Plasma membrane and intracellular fractions of splenic dendritic cells from wild-type and Marchf1-knockout mice (1 to 292 of 585)

MARCH1 is a membrane-associated RING-CH E3 ubiquitin ligase that ubiquitinates surface immunoreceptors such as MHC class II and CD86, sending them for internalization and lysosomal degradation. Dendritic cells were purified from the spleens of wild-type and MARCH1-deficient mice and surface-labelled with antibodies. After mechanical homogenization, the labelled plasma membrane microsomes were captured magnetically, and everything left behind was kept as an intracellular compartment.

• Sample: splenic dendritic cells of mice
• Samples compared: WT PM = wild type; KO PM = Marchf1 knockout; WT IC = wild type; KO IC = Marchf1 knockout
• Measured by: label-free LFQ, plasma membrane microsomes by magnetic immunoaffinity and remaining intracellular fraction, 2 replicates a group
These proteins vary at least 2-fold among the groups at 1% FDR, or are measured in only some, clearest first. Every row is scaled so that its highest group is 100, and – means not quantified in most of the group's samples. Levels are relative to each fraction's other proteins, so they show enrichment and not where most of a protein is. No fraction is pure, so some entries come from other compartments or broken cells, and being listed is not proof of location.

Gene name	WT PM	KO PM	WT IC	KO IC
Sptan1	93	100	<1	<1
Dock11	88	100	<1	<1
Sptbn1	91	100	<1	1
Myo1c	95	100	<1	<1
Calr	<1	<1	100	58
Pdia4	<1	<1	100	37
Myo1g	79	100	<1	2
Dock8	91	100	<1	<1
Iqgap2	100	86	<1	1
Rp2	80	100	<1	1
Cd86	1	100	–	<1
Cd44	100	84	2	1
Gnai3	69	100	1	2
Icam1	95	100	2	1
Mvp	2	1	100	51
Atp2b1	70	100	2	2
Alcam	94	100	1	2
Mdh2	3	2	100	45
Aldh3b1	52	100	1	1
Epb41l2	100	55	3	2
Gnas	100	99	4	2
Ncl	2	11	39	100
Itgal	70	100	3	3
Sirpa	100	92	2	2
Slc3a2	82	100	3	3
Taok3	100	61	3	1
Etfa	3	5	100	64
Trpv2	56	100	3	5
Dpp4	53	100	2	3
Gnb1	85	100	3	3
Cadm1	38	100	–	1
Gnai2	86	100	4	4
Atp1b3	77	100	3	3
Gng2	100	99	5	4
Ppt1	3	4	100	51
Sema4a	56	100	2	3
Fcgr2	57	100	–	2
Atp1a1	73	100	5	4
Ptprc	72	100	5	4
Coro2a	94	100	4	6
Coro1b	100	98	3	4
Coro1a	100	88	4	5
Evi2b	55	100	4	4
Plxnb2	64	100	6	2
P4hb	2	1	100	67
Plbd1	4	5	83	100
Rplp2	3	4	100	89
Lyn	91	100	5	7
Gm2a	3	–	100	84
Hspd1	3	3	100	56
Anpep	100	82	5	5
Nckap1l	100	78	5	6
Inpp5d	100	60	4	5
Cd47	84	100	5	6
C3	–	100	–	3
Hspa9	3	3	100	54
Atp5f1b	6	6	100	75
Wdr1	100	75	3	3
Uggt1	4	8	100	76
Gna13	69	100	–	3
Cyrib	81	100	7	5
Adgre5	49	100	6	10
Snap23	80	100	–	3
Stxbp2	91	100	4	4
Hsp90b1	9	6	100	68
Psap	8	6	100	69
Sdha	5	10	100	56
Itgb2	82	100	6	7
Naaa	7	6	100	89
Pabpc1	5	11	44	100
Cd48	95	100	6	6
Gnb2	77	100	7	7
Dock10	92	100	8	8
P2rx7	38	100	–	3
H2-Aa	8	100	6	7
Rala	42	100	3	3
P10404	25	100	5	14
Cct2	5	7	100	84
Itgam	100	91	15	8
Arf6	86	100	3	4
Cyfip2	100	83	5	7
Havcr2	72	100	8	6
Arpc1b	90	100	7	10
Itgb1	82	100	10	8
Hspe1	3	4	100	58
Oxct1	5	4	100	59
Me2	4	11	100	61
Coro1c	82	100	8	11
Pdia6	8	6	100	74
H2-Ab1	7	100	5	8
Rplp1	9	6	100	97
Hnrnpd	8	12	50	100
Cd36	96	100	9	9
Erap1	4	3	100	59
Gcsam	63	100	5	7
Lrpprc	16	6	100	56
Ppib	7	10	91	100
Aldh2	15	9	100	57
Itgax	81	100	9	11
Efr3a	85	100	8	5
Entpd1	94	100	5	5
Actr3	89	100	10	12
Rap2c	90	100	11	9
Hck	95	100	8	6
Hsd17b4	6	4	100	64
Actr2	71	100	7	8
Nras	95	100	9	10
Naga	10	11	98	100
Stx4	68	100	4	5
Golga2	72	100	14	10
Arpc2	88	100	10	12
Rac1/Rac3	89	100	12	12
Ifi30	10	9	100	67
H2-K1	97	100	11	11
Rras2	100	85	5	6
Pdia3	15	12	100	84
Iqgap1	100	95	12	14
Lrrc25	86	100	–	5
Ralb	90	100	6	8
Basp1	100	65	5	–
Etfb	3	14	100	46
Cr1l	83	100	–	5
Fmnl1	100	88	12	12
Pkm	100	85	15	10
Fermt3	100	83	12	11
Gnaq	77	100	–	5
Arpc4	76	100	10	11
Hyou1	7	8	100	65
Ganab	11	11	100	62
Gusb	–	5	100	81
Cox6b1	7	–	100	68
Agps	13	11	100	63
Hspa5	15	15	100	71
Syncrip	8	25	60	100
Tpp2	–	8	100	62
Cct5	20	13	100	98
Lrch1	100	71	7	14
Eprs1	15	9	89	100
Epx	12	11	100	49
Spn	66	100	12	6
Sf3b1	95	100	12	18
Ly9	69	100	7	12
Slc1a5	100	87	–	12
Rap1a	59	100	5	8
Actn1	100	60	15	15
Cnp	89	100	12	17
Cybb	88	100	15	15
Snrpa1	100	85	14	20
Rps19	14	18	67	100
Stom	74	100	15	17
Clec10a	61	100	12	11
Sf3a1	68	100	9	10
Ppp1r9b	64	100	–	10
Myadm	38	100	12	18
Cdc42	83	100	14	14
Rhog	91	100	17	18
Erp29	10	–	100	70
Niban1	100	97	16	12
Itga4	100	98	–	11
Shmt2	17	16	100	80
Gatm	9	12	100	62
Actg1	92	100	17	26
Fmnl2	100	83	14	16
Flot2	63	100	13	11
Ighg2b	100	56	10	–
Acadm	14	15	100	40
Fh	12	10	100	71
Ap2a2	89	100	16	19
Trap1	17	13	100	74
Hnrnpab	13	19	54	100
Sf3b3	100	84	16	27
Acat1	13	16	100	64
Tln1	100	74	21	19
Lars1	17	8	100	90
Rap1b	66	100	14	14
Txndc5	12	14	100	72
Hist1h2ap/Hist1h2ao/Hist1h2an/…	81	100	17	39
Mpo	44	15	100	76
Oat	–	11	100	64
Man2b1	–	12	100	89
Pirb	92	100	11	14
Ppp1ca	100	91	13	17
Rps27a/Uba52/Ubb/…	65	100	19	19
Dnajc5	73	100	17	9
H4c1	76	100	15	31
U2af1l4/U2af1	100	22	11	11
Dhx15	100	90	18	22
Ap2m1	98	100	19	18
Psma6	–	12	72	100
Gng10	60	100	–	13
Sf3b6	100	80	10	13
Mthfd1l	12	14	100	62
Abcc1	69	100	–	12
Rps14	17	21	61	100
Ddx46	91	100	23	11
Tufm	25	13	100	80
Msn	92	100	25	21
Myo5a	100	73	11	17
Stat1	100	70	18	16
Gng12	86	100	12	–
H3-3a/H3c2/H3c1/…	99	100	20	29
Rps16	20	22	83	100
Actb	100	75	17	20
Luc7l2	100	90	16	15
Dock5	93	100	15	18
Macroh2a1	68	100	17	34
Golga5	100	51	20	14
Rnf213	52	16	79	100
Rab8b	77	100	20	16
Pld4	19	25	99	100
Plekho1	73	100	20	13
Dld	13	–	100	61
Sh3bp1	100	83	19	21
Flot1	86	100	20	15
Vamp3	65	100	21	26
Ssb	27	19	71	100
Cd9	100	56	9	8
Ly75	100	94	19	20
Actn4	100	63	22	14
Rhoa/Rhoc	72	100	23	18
Kit	81	100	–	14
Far1	16	15	100	65
Rab35	82	100	11	8
Twf2	100	62	12	14
Ogdh	16	20	100	64
Tubb5	100	82	24	24
Acadl	23	20	100	66
Siglec1	100	56	15	31
Vamp8	58	100	20	19
Prdx5	14	–	100	71
Gls	23	16	100	65
Sdhb	19	16	100	89
Clec9a	55	100	14	15
Ap2a1	100	99	20	24
Bst1	80	100	13	–
Flna	81	100	19	31
Pi4ka	100	98	–	17
Lsp1	24	21	59	100
Galnt1	100	80	16	26
Eif4a1/Eif4a2	100	91	23	28
Rab7b	77	100	19	24
H2-D1/H2-L	78	100	18	19
Jak1	89	100	–	10
Tubb4b/Tubb4a	100	81	21	22
Myo18a	89	100	20	36
Ptpn6	100	66	17	19
Hist1h2bp/H2bc12/H2bc4/…	58	100	16	24
Npm1	22	19	61	100
Kars1	20	20	100	95
Prkcd	65	100	15	19
Lamp1	14	–	100	48
Ighm	40	18	100	23
Acsf2	18	20	100	41
Rps8	24	25	79	100
Pdhb	20	17	100	49
Acaa2	19	20	100	58
Trim28	25	21	72	100
Sf3a3	75	100	18	19
Marcks	51	100	23	17
Cct8	22	18	100	95
Arhgef2	70	100	23	24
Hexb	19	17	100	79
Actbl2	88	100	15	20
Aco2	24	25	100	65
Rpl4	30	23	68	100
Tuba1b	100	83	27	27
Rpl6	34	24	82	100
Psen1	87	100	–	21
Rpl32	22	27	74	100
Acox3	18	19	100	81
Ano6	45	100	–	15
Ptprj	100	74	24	19
Rac2	100	86	22	23
Ctsb	18	17	100	55
Atp5po	25	32	100	76
Lgals9	93	100	18	25
Atp5pf	19	28	100	56
Idh3a	25	20	100	56
Plcg2	100	88	16	35
Cct4	29	24	86	100
Rplp0	29	26	83	100
Rpl11	23	32	79	100
Pip4k2a	85	100	23	20
Ndufv1	21	20	100	58
Tmem165	100	69	22	19
Cmtm6	63	100	–	18
Gdi2	100	94	34	26
Slc44a2	100	85	22	18
Myo1f	90	100	27	30
Rpl7	28	25	79	100
Erh	24	22	80	100
Rps15	22	20	74	100

Cortical cytoskeleton and surface proteins such as spectrins, CD44, ICAM-1, integrin alpha-L and SIRPα are almost confined to the plasma membrane fractions. The ER chaperones calreticulin, PDIA4 and PDIA6 and mitochondrial malate dehydrogenase sit in the intracellular fractions. CD86, a known MARCH1 substrate, is near its maximum on the knockout plasma membrane but at about 1% of that on the wild-type membrane; the intracellular fraction is simply the remainder after capture, so it is a crude mixture of all other compartments.